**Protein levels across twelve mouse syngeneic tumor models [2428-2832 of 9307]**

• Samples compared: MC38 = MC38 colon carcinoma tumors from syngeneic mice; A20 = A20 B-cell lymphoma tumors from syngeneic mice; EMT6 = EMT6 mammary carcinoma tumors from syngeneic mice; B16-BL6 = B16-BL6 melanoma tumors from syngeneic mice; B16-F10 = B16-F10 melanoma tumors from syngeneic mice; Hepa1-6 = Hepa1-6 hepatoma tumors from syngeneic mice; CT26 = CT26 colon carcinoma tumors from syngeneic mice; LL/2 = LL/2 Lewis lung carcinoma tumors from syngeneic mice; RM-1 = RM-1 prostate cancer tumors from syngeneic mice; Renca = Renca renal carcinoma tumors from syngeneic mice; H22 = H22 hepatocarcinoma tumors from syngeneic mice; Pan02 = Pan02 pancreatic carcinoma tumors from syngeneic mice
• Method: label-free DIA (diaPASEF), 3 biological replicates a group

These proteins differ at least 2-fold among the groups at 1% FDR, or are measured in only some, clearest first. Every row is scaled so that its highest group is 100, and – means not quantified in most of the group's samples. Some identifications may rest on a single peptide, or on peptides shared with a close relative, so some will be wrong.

Symbol,MC38,A20,EMT6,B16-BL6,B16-F10,Hepa1-6,CT26,LL/2,RM-1,Renca,H22,Pan02
Apoc3,10,22,63,29,44,25,39,11,21,29,100,21
Rsu1,72,22,91,46,37,58,54,48,51,72,45,100
Stx7,32,27,29,43,100,31,20,27,21,30,37,30
Uimc1,13,32,32,41,39,69,61,41,60,31,100,29
Nufip2,36,28,33,80,64,82,24,25,100,54,58,21
Klhdc10,19,15,26,100,71,19,28,22,14,16,27,26
Ehd1,68,38,69,26,29,49,79,54,31,37,100,56
Os9,24,46,39,78,100,20,31,45,31,47,21,32
Tmem192,30,48,33,48,100,14,42,25,19,43,21,21
Sh3glb1,72,39,46,35,23,73,96,69,70,61,51,100
Stx2,31,15,82,30,33,35,100,48,29,42,29,54
Rdh14,41,58,35,45,91,21,45,100,59,41,24,84
Pdf,100,29,31,25,53,29,70,37,63,19,20,34
Abca3,16,100,24,48,53,28,48,43,17,50,26,27
Hpdl,33,14,20,10,7,100,21,11,10,25,46,20
Unc93b1,83,100,57,19,24,15,36,75,15,38,21,69
Klhdc4,36,100,58,27,16,30,47,28,25,36,68,23
Wwtr1,93,15,80,42,55,61,100,41,87,84,44,78
Fchsd1,48,57,71,22,16,41,90,46,40,100,85,69
Echs1,47,18,32,33,34,41,38,26,27,100,35,29
Mto1,63,100,19,39,34,50,42,78,30,53,43,17
Abcc10,19,26,16,70,100,15,24,18,16,29,19,20
Sipa1,65,100,75,22,21,48,55,41,65,34,36,66
Kntc1,67,56,52,99,74,43,100,48,22,52,79,44
Ahcyl1,27,44,100,42,21,19,26,55,44,46,42,35
Lrrc58,11,7,11,16,17,15,8,100,17,12,12,63
Slc1a4,17,100,79,62,66,86,77,22,22,16,27,30
Ccdc69,19,13,–,62,100,13,19,11,12,5,5,11
C3,11,14,59,29,17,33,24,12,35,38,100,44
Clpb,36,41,25,74,100,23,40,29,32,28,24,21
Klhl42,64,29,22,65,51,79,23,100,44,18,20,36
Tle4,28,63,15,33,12,100,10,22,22,59,15,55
Sptb,5,6,13,25,100,8,13,13,7,11,5,6
E2f4,82,100,79,19,23,57,55,72,57,54,53,44
Dnajb11,41,41,35,61,91,18,31,23,27,100,25,34
Atp6v1d,31,32,34,100,89,26,26,27,20,61,41,30
H3-5,13,5,10,10,12,9,–,9,5,<1,100,11
Tor4a,58,17,38,16,21,36,59,100,63,22,23,82
Ear1,14,11,6,7,4,100,14,6,4,8,29,10
Mr1,17,–,17,100,48,13,–,22,14,19,9,49
Prkag1,58,28,65,49,48,88,69,29,65,100,48,68
Scarf1,52,21,40,23,74,29,48,69,100,13,26,38
Sash1,22,20,27,52,52,100,23,31,86,54,26,53
Gna14,49,18,67,53,69,97,71,62,44,33,12,100
Ndrg3,32,65,36,100,78,19,44,38,33,49,57,37
P01750,6,21,14,5,5,10,7,8,6,18,100,32
C1ra,17,22,100,37,20,47,41,15,15,63,63,30
H2-Q10,12,10,47,41,21,43,24,11,29,25,100,29
Snx13,34,25,80,82,100,31,41,57,37,43,22,100
Gpat4,35,26,36,81,100,25,40,40,30,32,19,32
Scrn2,20,48,23,31,22,100,19,50,80,48,29,76
Coa5,24,29,9,59,100,11,10,36,22,35,5,16
Cd68,60,28,43,20,17,15,22,48,16,100,29,48
Cmtm3,100,11,73,25,47,16,54,40,59,12,30,53
Use1,68,49,58,80,100,26,56,74,74,40,22,67
Igkc,19,16,43,17,15,34,17,21,11,22,100,54
Fcgr2,63,32,64,12,18,32,76,100,24,61,42,69
Naa25,29,58,42,33,20,68,50,40,67,25,100,23
P01801,13,10,57,18,22,37,14,18,11,24,100,34
Znf280c,63,48,18,25,28,40,51,57,48,17,100,28
Flrt2,8,9,89,4,6,11,37,100,48,–,17,34
Tnfrsf12a,84,–,28,8,13,27,100,13,30,11,22,23
Tor1aip2,49,15,57,71,84,49,61,62,63,100,56,55
Prkrip1,21,78,28,60,57,25,24,16,63,63,100,8
Pacc1,62,38,18,100,88,32,36,49,15,27,49,35
Enpp3,10,11,13,100,47,10,8,27,13,9,22,25
Wdr89,85,85,22,25,33,33,33,100,60,28,38,29
Prrc2a,16,31,53,85,76,68,46,45,100,49,57,24
Agap1,55,19,50,41,47,100,46,40,37,97,29,55
Atp8a1,46,100,41,72,63,41,26,47,15,31,29,54
Arhgap6,16,16,17,29,17,22,42,100,44,29,46,11
L2hgdh,35,40,23,38,48,36,42,100,33,23,43,18
Rida,44,35,40,35,18,94,39,27,20,100,29,28
Gfpt2,20,17,32,100,31,53,14,12,18,28,52,57
Ppp2r1b,22,100,69,61,56,48,54,49,63,40,69,81
Adam17,98,65,56,52,82,23,41,100,69,47,31,59
Ywhaz,71,29,61,31,21,100,52,42,62,39,69,59
Arpc5l,23,100,36,40,39,37,47,23,34,54,32,34
Nnt,29,15,47,68,100,38,88,76,37,49,18,56
C1galt1,17,90,38,89,100,54,37,35,44,77,45,25
Atp6v1a,39,40,41,100,92,36,27,27,21,74,48,32
Sh3bp4,39,19,34,38,54,78,52,24,18,100,19,66
Kdsr,85,51,72,54,60,41,100,68,42,98,18,71
Mgarp,49,74,64,–,100,8,8,83,12,–,–,13
Rsrc1,55,100,46,53,73,13,54,86,82,44,39,32
Tmem263,40,13,57,100,38,83,20,18,56,45,62,13
Prcp,100,39,38,46,47,39,19,72,25,22,47,71
Ebp,46,20,34,67,100,33,77,35,27,57,33,59
Necap2,21,27,38,51,43,62,35,27,39,100,76,36
Sptlc1,36,30,47,81,100,21,35,62,38,59,37,41
Xaf1,82,11,60,19,21,79,36,31,100,39,74,64
Rin2,26,–,68,24,29,91,34,50,56,33,18,100
Stat5a,73,100,38,98,56,53,20,29,41,92,32,89
Slit3,13,8,23,10,10,32,100,9,10,13,33,30
Mpv17l2,30,30,24,100,56,25,21,29,14,48,30,15
Chtop,30,100,31,39,66,23,30,40,88,40,17,18
Mblac2,36,17,26,52,59,49,79,63,28,19,100,32
Ripk1,60,27,65,34,27,100,48,55,74,54,90,69
Cln5,87,69,29,87,100,34,30,41,38,36,23,76
Hax1,30,53,29,72,100,23,49,38,48,34,18,22
Mindy3,58,26,49,100,66,49,38,26,20,59,38,38
Mmab,17,69,28,65,66,25,100,64,38,54,53,35
Slc45a2,2,–,–,48,100,–,–,–,–,–,–,–
Dph7,21,100,51,73,53,47,97,19,60,60,41,68
Nudt18,22,26,28,13,10,39,18,17,22,100,35,47
F9,–,10,74,34,30,89,41,9,100,29,68,57
Gck,22,13,55,7,6,19,32,–,14,47,100,39
Mcemp1,6,21,100,4,5,6,26,11,9,10,83,14
Parl,41,68,26,84,100,59,29,31,30,46,19,29
Tom1l2,43,20,44,67,45,100,59,42,94,78,73,83
Raet1e,29,–,–,–,9,3,–,100,70,–,–,45
Selenow,34,29,49,52,23,35,100,17,39,18,44,90
Tfeb,22,100,23,93,96,36,40,18,45,53,90,26
Slc16a10,22,30,14,8,35,28,12,11,10,100,7,19
Folr1,–,–,–,8,5,–,3,–,11,100,–,1
Ank3,34,16,23,34,65,100,22,54,67,52,13,38
Ngdn,45,100,23,35,36,46,51,59,57,29,71,13
Pnpla8,18,55,26,58,82,44,51,100,56,41,28,59
Eef2k,68,16,36,83,59,24,38,42,21,100,66,73
Ccdc171,19,17,20,25,16,25,16,14,13,100,51,29
Vmp1,48,27,30,71,89,12,28,32,43,100,38,28
Smarcd1,23,47,29,100,85,35,38,22,43,31,34,36
Atp6v1c1,44,33,38,100,80,42,31,25,24,81,47,30
Cpox,100,76,35,61,64,54,67,34,24,83,56,30
Nars1,100,45,53,31,23,34,52,25,45,56,51,31
Atp13a3,83,48,29,100,93,34,30,61,47,31,19,38
Apoe,38,18,69,76,84,92,36,33,20,24,57,100
Rpia,29,96,24,30,18,66,36,90,19,62,100,27
Dock11,66,98,54,55,49,25,86,100,76,26,29,79
Selenop,16,17,77,49,36,51,26,15,20,64,100,45
Cdca2,15,53,21,28,40,12,31,21,34,23,100,13
Alg2,44,35,19,52,100,36,32,47,37,32,17,35
Npl,38,13,54,23,11,100,18,69,27,83,68,97
Tpm2,16,5,100,7,7,28,11,21,35,9,94,97
Stk11ip,39,58,23,57,100,20,31,29,20,56,18,24
Slc43a3,9,16,17,6,13,14,9,12,8,100,18,16
Tpsab1,–,2,7,–,–,–,100,–,–,3,13,–
Phgdh,53,69,35,41,21,45,56,35,43,100,24,26
Ptms,15,6,42,23,12,28,34,32,30,42,23,100
Twf2,75,68,87,26,21,48,53,94,48,65,79,100
Gan,39,54,79,21,27,100,68,65,47,62,48,52
Agpat1,31,35,42,52,100,24,46,76,66,31,21,48
Scin,17,11,100,10,16,19,33,61,38,27,33,46
Spag9,54,23,35,28,24,100,45,44,72,59,38,52
Nom1,24,100,33,30,48,46,40,53,53,28,68,18
Tmem176a,27,15,22,53,47,69,95,66,31,74,21,100
Q6PIU9,22,23,54,100,75,29,30,19,47,100,52,42
Parp2,60,100,26,25,27,20,38,44,26,27,69,35
Hnrnph1,38,68,49,43,67,40,59,83,100,35,24,64
Rab3il1,72,14,67,23,14,43,34,60,19,60,47,100
Rpusd4,95,93,20,49,66,65,45,100,58,39,40,37
Ccn1,26,11,100,42,76,21,16,19,45,16,22,35
Gng12,38,35,40,67,100,41,30,30,15,36,34,29
Fcgr3,38,24,100,12,12,19,64,73,14,80,22,55
Myd88,94,63,78,33,23,65,61,100,91,73,85,88
Rhob,47,18,45,32,65,100,27,63,49,28,83,82
Zdhhc13,71,66,32,61,100,34,50,45,70,45,20,34
Plekha7,21,13,14,63,71,100,21,–,–,32,4,21
Tmed8,61,100,63,63,59,32,64,79,60,74,17,99
Vsir,36,27,100,13,16,29,56,52,28,56,73,69
Znf638,34,21,28,97,100,47,27,40,52,25,45,27
Abat,10,8,17,100,57,8,7,7,7,17,16,83
Fundc2,95,30,30,100,60,19,56,64,32,26,43,23
Lgals3bp,41,17,36,100,90,72,30,35,89,29,30,51
Rft1,44,60,35,80,100,24,44,36,41,70,17,52
Sfxn5,45,18,60,96,100,13,60,38,24,25,32,47
Maged1,39,19,70,80,100,35,45,34,37,22,24,60
Syap1,76,22,46,35,21,65,52,54,45,100,89,53
Runx1,84,51,52,21,28,17,68,73,63,41,29,100
Larp4,37,31,46,100,86,48,50,20,66,69,90,22
Errfi1,18,10,72,9,–,81,100,19,42,26,72,73
Galnt10,61,17,49,46,35,24,37,20,45,100,24,67
Vps26b,56,24,82,61,58,63,49,63,54,47,74,100
Apoc4,9,12,65,52,38,76,45,11,23,19,100,21
Cetn3,42,100,27,44,41,31,35,36,28,27,55,21
Cdh5,15,17,22,16,19,31,24,41,100,18,14,20
Gpatch4,52,90,35,43,59,34,45,78,100,33,56,16
Irgq,20,85,91,61,34,100,43,33,49,45,63,80
Cebpz,49,100,27,33,47,35,46,70,62,23,30,18
Pars2,50,83,38,26,56,100,48,51,58,63,23,38
Akap8l,38,100,23,31,40,30,34,55,71,28,30,19
Acox3,42,100,41,23,43,27,38,44,19,46,20,54
Rela,56,58,63,27,22,100,51,68,55,57,50,74
Atrnl1,38,24,55,100,72,25,33,34,13,18,20,63
Noc2l,60,100,29,46,62,40,42,63,65,22,36,20
Evi2b,50,63,100,14,16,24,67,48,29,58,74,70
P04945,7,1,20,14,6,16,5,27,6,8,100,85
Pgghg,52,40,30,21,18,100,62,27,44,62,34,88
Atad1,100,68,37,70,84,46,47,52,43,56,20,40
Npepps,55,62,44,32,23,76,31,55,65,60,100,74
Baz1a,41,100,39,21,38,38,22,56,52,32,52,33
Suv39h1,57,100,17,28,36,33,27,33,32,20,60,14
Ahcy,33,52,35,25,22,100,61,46,67,66,90,46
Gnpnat1,40,42,38,31,20,59,60,21,54,100,37,40
Cd82,26,80,68,100,42,46,60,22,73,91,25,41
Gnpda2,24,46,64,73,43,30,18,53,90,21,33,100
Nadk,48,43,41,24,19,39,40,47,41,100,80,53
Erg28,43,82,45,47,100,17,45,45,35,45,29,44
Exoc3l4,5,17,13,100,29,5,4,7,–,–,5,23
Tsr2,68,51,47,27,19,34,82,74,35,42,100,40
Slbp,25,100,24,33,28,18,52,32,31,24,37,12
Wnk1,51,38,52,34,21,100,35,31,36,51,50,49
Atp8b2,37,23,64,17,20,17,81,75,100,22,31,60
Aatf,53,100,25,31,42,39,54,64,53,25,62,19
Nav1,50,18,51,92,68,35,46,79,56,33,100,63
Tmem131l,28,100,28,28,35,23,27,46,44,19,18,29
Wdr18,54,100,34,29,51,59,47,53,79,25,44,39
Mrm1,62,100,16,41,55,82,43,47,47,40,60,29
Rhbdl2,–,100,75,–,–,51,–,52,38,23,–,4
Smap2,42,100,54,38,21,83,48,66,60,40,51,76
Oga,31,53,71,48,33,100,69,32,34,40,23,41
Irs2,16,16,49,18,13,73,100,29,21,14,24,25
Chmp2b,44,16,39,74,69,54,38,25,28,100,26,21
Gfm1,61,53,29,100,84,42,52,56,59,39,49,23
Cdc42bpg,47,25,76,63,50,100,31,42,22,41,45,55
Furin,100,13,63,45,72,83,51,50,87,53,39,82
Tmx2,30,38,18,64,100,25,47,26,32,51,33,20
Gpc6,42,17,100,59,33,34,9,11,12,12,25,88
Noa1,96,100,21,75,80,41,100,93,43,36,32,33
Tmem33,56,59,47,82,100,20,31,51,41,36,26,38
Inpp1,66,39,53,32,15,82,51,72,78,83,100,91
Grk2,59,100,56,27,20,51,33,46,36,37,55,79
Lgmn,77,40,67,18,19,27,39,81,43,52,31,100
Ppp1r37,34,19,30,100,76,29,37,23,26,35,29,44
Glb1,68,21,55,100,95,71,35,78,68,84,43,52
Ormdl1,31,36,29,59,100,21,49,85,24,43,19,34
Nucb1,23,29,61,84,100,43,62,45,65,74,59,54
Hdgf,26,43,50,27,19,53,56,57,100,34,22,48
Plekhh3,100,18,46,52,63,54,69,60,54,95,32,48
Gstp1,35,36,44,100,71,54,54,44,41,77,24,38
Ifitm2,40,12,53,16,19,22,45,32,31,100,46,38
Polr3e,59,74,37,47,45,100,43,43,71,23,58,42
Ccdc86,91,92,46,68,83,29,48,70,100,46,46,18
Necap1,44,23,32,86,50,63,37,19,58,42,100,24
Nfat5,87,24,100,37,23,30,99,91,80,76,52,41
Mark3,28,38,50,100,100,43,25,37,31,45,61,47
Wdr47,40,18,100,71,52,38,62,60,58,82,77,53
Uap1,25,28,66,42,21,86,64,66,46,100,68,74
Patz1,31,100,33,77,82,18,39,43,76,23,39,53
Srpx2,3,–,25,6,5,100,–,–,5,6,31,49
Mgat2,37,34,52,66,100,19,56,95,57,64,29,55
Otud7b,33,19,57,38,33,52,82,62,100,44,67,48
Gpaa1,26,39,37,58,100,18,51,27,36,57,19,44
Dgkz,56,20,77,37,73,82,50,68,100,48,38,93
Rps29,90,71,50,15,15,80,54,71,100,44,43,26
Dhrs9,11,–,69,10,–,–,76,51,100,60,10,2
Timm29,28,56,26,74,100,27,59,61,38,43,35,23
Stag2,66,100,21,57,50,68,79,78,76,48,76,56
Themis2,100,40,53,16,13,60,37,75,27,37,44,91
Itih2,12,24,82,61,33,51,25,13,34,29,100,45
Hexa,72,27,56,88,100,36,23,48,34,75,67,81
Thsd1,55,100,31,79,96,97,60,11,51,45,38,59
Miga2,34,17,29,78,100,27,49,30,37,27,33,44
Gbp1,7,32,100,6,4,8,58,10,6,19,19,3
Sgpp1,24,60,35,16,35,18,57,100,32,21,27,32
Lyar,36,81,65,42,37,26,84,59,55,26,100,18
Etfrf1,41,27,7,100,67,22,34,25,26,23,10,39
Mapt,–,82,52,66,41,44,43,40,42,100,–,4
Rcan3,22,18,40,58,43,45,80,7,22,100,25,57
Gtpbp3,74,46,20,20,21,50,100,81,25,41,40,29
Arfip1,39,22,53,60,41,91,51,46,71,100,37,63
Snap47,38,23,44,100,81,23,45,30,63,43,33,78
Phf1,44,18,61,23,23,48,100,58,66,48,54,49
Adck2,18,12,18,72,100,13,13,17,12,26,13,29
Clcc1,32,35,73,74,77,28,60,76,100,84,24,35
Tenm4,100,10,88,9,22,50,46,94,20,12,21,13
Lrrc40,32,100,27,28,28,39,26,53,37,31,76,35
Kiaa1549,32,28,34,94,100,17,33,34,21,28,31,16
Amn1,40,12,22,46,27,45,18,31,26,27,100,27
Arhgef1,34,65,45,26,25,100,63,29,45,36,65,49
Man2b1,49,17,50,23,36,41,39,34,32,100,42,47
Camk2b,48,20,71,48,53,44,74,48,78,100,50,77
Smc5,43,100,32,25,29,39,60,57,39,33,44,38
Atp6v1b2,35,37,39,100,88,35,27,26,22,69,41,30
Ubl4a,22,37,49,48,40,31,45,34,43,46,100,36
Extl2,58,25,71,60,100,17,72,32,72,42,26,46
Malt1,76,70,42,20,19,100,39,48,42,53,84,40
Toe1,63,100,62,29,28,51,33,64,68,56,38,46
Lipa,60,50,50,76,68,54,11,53,21,27,42,100
Marveld1,26,9,100,27,33,39,86,35,18,68,22,64
Atad3a,48,73,25,47,71,34,52,100,35,24,28,21
Dipk1b,4,–,15,100,90,–,–,27,12,–,–,15
Atp6ap1,68,36,37,100,78,17,34,57,27,45,55,26
Dhx8,46,100,29,38,62,35,36,38,65,25,55,27
Micu1,100,22,76,43,46,69,87,71,67,98,29,62
Rbm4,39,100,40,42,52,23,31,36,70,34,27,60
Plxdc1,100,6,57,–,13,–,16,11,–,9,7,10
Ggact,15,100,36,54,24,51,35,15,21,50,23,55
Ctdnep1,32,58,40,56,100,24,30,53,61,26,16,47
Picalm,97,25,75,52,38,100,59,61,62,43,59,87
Nt5c2,43,48,94,62,29,44,41,24,33,100,51,47
Pafah2,77,23,54,100,41,23,39,48,22,55,27,36
Nudcd1,60,38,43,36,24,100,62,29,46,42,53,38
Rab12,67,24,47,70,100,53,70,45,69,37,29,47
Rpusd2,26,100,30,23,23,79,36,40,38,49,69,21
Epb42,6,6,14,25,100,8,17,14,7,12,5,5
Nasp,68,77,71,49,25,50,48,44,49,23,100,25
Prkag2,48,86,35,100,73,21,49,70,26,50,35,42
Tbx3,19,–,–,65,96,100,–,10,27,–,20,67
Pcyt1b,100,24,52,92,86,28,52,53,32,100,41,65
Suclg2,29,24,28,100,91,31,50,40,39,39,34,26
Thbd,7,10,52,6,9,11,6,11,11,8,13,100
Stk24,37,36,46,29,25,100,56,48,77,50,40,60
Slc52a2,21,56,23,61,72,12,100,54,26,18,15,35
Gorasp1,47,23,55,99,100,43,32,42,35,77,32,50
Por,35,34,39,52,49,21,100,37,61,93,28,58
Smchd1,45,95,61,55,65,73,100,86,93,26,94,67
Erbin,49,35,59,78,100,55,54,37,57,58,22,54
Acsl6,16,22,75,34,17,6,23,54,100,32,5,23
Rbm12b2,63,100,22,56,89,37,44,77,60,35,27,30
Adam15,86,20,87,31,45,49,96,97,100,70,62,79
Nudt16,51,85,46,34,54,100,17,91,26,31,40,97
Fbxo42,28,34,28,97,100,40,20,32,32,65,61,41
Abhd13,26,28,23,96,100,32,29,27,27,39,22,25
Pycr1,71,100,23,45,48,20,41,16,32,67,31,38
Ift122,46,22,75,94,82,31,58,44,54,100,35,95
Stom,21,9,42,13,34,25,38,21,15,100,43,28
Hspa12a,48,10,100,17,17,27,8,13,9,12,20,22
Itsn1,100,20,66,50,35,63,68,70,57,66,42,97
Col4a3,43,30,38,97,97,100,32,42,39,28,16,64
Traf2,23,80,66,54,50,48,86,65,55,100,80,86
Naprt,17,18,27,15,17,35,18,18,16,52,34,100
Stk38l,42,29,37,31,23,100,42,34,24,41,41,36
Tmem205,31,16,48,53,100,54,63,44,69,33,28,66
Spin1,34,100,56,29,39,94,45,51,62,21,66,69
Rnmt,54,61,52,24,27,100,58,53,81,35,73,45
Arhgap25,63,94,71,28,14,75,38,55,42,37,71,100
Fli1,25,100,22,5,11,28,17,25,16,18,22,31
Vti1a,26,23,61,74,100,50,68,48,27,26,30,47
Cln8,100,18,32,98,87,29,44,58,48,25,18,56
Adamts4,54,10,100,38,84,45,26,29,52,19,59,47
Pam,49,19,28,28,50,29,84,100,53,65,28,41
Pole2,65,92,32,46,48,20,100,61,42,60,46,25
Ubxn4,65,21,44,88,100,39,55,49,45,51,48,39
Slc20a1,49,40,100,33,42,15,80,28,87,50,53,19
Bmpr1a,47,100,44,72,68,32,34,27,52,60,15,49
Sts,16,100,45,31,56,50,22,40,11,33,34,41
Srrm2,25,33,40,60,100,18,32,38,74,30,33,20
Pwp2,54,100,29,36,50,30,41,64,50,21,24,18
Ldah,40,49,55,43,68,21,37,100,50,53,20,51
Pelp1,54,100,34,31,52,56,44,51,75,24,45,38
Cox16,31,78,21,100,95,16,43,62,65,31,13,52
Inpp5a,59,16,38,83,100,72,76,33,57,50,34,59
Tk2,28,27,32,20,30,45,43,21,32,100,22,29
Ddx55,38,100,19,33,33,49,32,35,45,20,34,23
Chchd1,65,92,13,36,56,55,47,76,100,56,38,16
Rlim,24,31,32,57,71,39,27,27,65,19,100,23
Elf2,17,27,16,31,46,58,22,27,48,17,100,13
Ctps2,81,30,96,32,25,55,52,83,55,74,95,100
Pak4,34,20,25,45,42,100,35,23,32,31,39,34
Ighg2b,27,4,25,32,25,61,18,35,6,10,42,100
Naa20,32,55,42,33,24,70,56,39,68,26,100,23
Dnajb6,68,78,56,58,71,55,44,54,64,22,100,41
Qsox2,32,35,42,84,100,23,38,54,48,63,67,33
Osbpl8,31,100,35,44,40,31,49,34,20,87,28,35
Atp1a3,43,49,55,18,19,46,34,100,22,34,73,27
Nfatc2ip,24,100,15,24,22,20,17,22,15,21,43,15
Suz12,43,100,25,44,48,29,42,32,40,27,40,23
Aldh3a2,36,19,35,22,31,100,57,44,48,84,23,37
Mmp2,41,13,87,15,17,29,14,21,55,65,73,100
Hmmr,19,49,31,33,27,35,42,40,35,27,100,22
Dnajc25,46,16,34,100,67,27,32,30,28,17,26,38
Akap9,76,55,88,79,82,62,100,45,33,40,25,71
Utp3,45,100,27,44,60,35,45,47,64,30,42,16
Alg3,60,44,24,100,95,15,60,46,28,64,23,41
Erap1,44,100,74,20,19,54,62,55,48,38,62,62
Lrrc41,20,32,52,37,27,100,36,69,100,33,69,42
Idh3a,40,60,41,100,99,48,55,36,39,27,68,38
Tifa,49,54,46,14,16,55,27,48,20,43,28,100
Ampd2,45,36,100,37,18,57,49,56,95,37,69,42
Pno1,77,100,41,39,52,57,57,59,63,24,71,25
Rnd3,11,13,83,13,–,34,14,25,28,17,19,100
Sdad1,54,100,23,42,40,27,28,47,49,19,43,19
Il6ra,16,8,16,27,–,6,13,31,16,100,18,18
Nop9,37,100,31,20,28,27,42,55,35,22,41,27
Wdr46,48,100,28,29,44,29,43,74,43,21,31,18
Akr1e2,46,22,45,55,58,92,59,84,65,78,45,100
Mrfap1,12,81,37,54,41,28,50,38,64,29,100,21
Pam16,28,49,23,81,100,30,42,37,31,34,47,19
Cwc15,19,44,38,69,96,38,35,22,100,41,61,28
Pacs1,23,45,100,49,57,28,72,60,68,42,60,99
Kif2c,44,92,50,38,34,44,56,77,42,33,100,22
Letm1,39,45,43,70,100,23,59,45,18,40,35,27
Trmt2a,63,100,45,68,58,62,75,59,66,97,26,51
Wwc2,65,23,100,61,46,20,92,36,36,65,74,53
Terf2ip,33,100,24,15,24,33,26,36,28,28,33,29
Utp4,61,100,30,37,57,39,49,85,62,21,43,20
Casp2,19,100,19,26,22,63,30,35,27,25,32,22
Trim35,36,100,–,54,61,16,59,46,49,62,34,56
Nol6,57,100,30,37,52,42,48,53,58,25,40,19
Igfbp7,24,36,57,31,38,89,18,41,29,38,37,100
Rab28,25,61,56,56,22,29,100,32,38,46,21,70
Rnaseh1,54,41,29,16,34,26,40,100,46,30,49,33
Gga3,38,100,33,22,24,57,28,48,45,46,47,35
Shb,23,–,15,–,–,100,25,17,16,11,45,18
Lsm14a,24,66,39,79,75,100,40,15,73,36,76,18
Acnat1,–,2,–,–,–,100,–,–,–,4,5,7
Tbc1d23,22,36,78,56,48,42,54,33,29,100,59,32
Colgalt1,99,22,76,69,47,100,41,68,53,65,41,66
Pitpna,49,46,53,30,20,69,54,56,60,42,55,100
Cep97,38,62,26,44,37,24,22,24,32,100,40,42
Gpihbp1,12,16,40,68,100,37,35,43,46,64,20,16
Smim20,32,28,10,100,85,32,28,20,12,33,24,25
Apof,–,22,100,59,69,20,13,–,15,10,86,5
Immt,28,23,24,83,100,25,44,53,23,34,31,23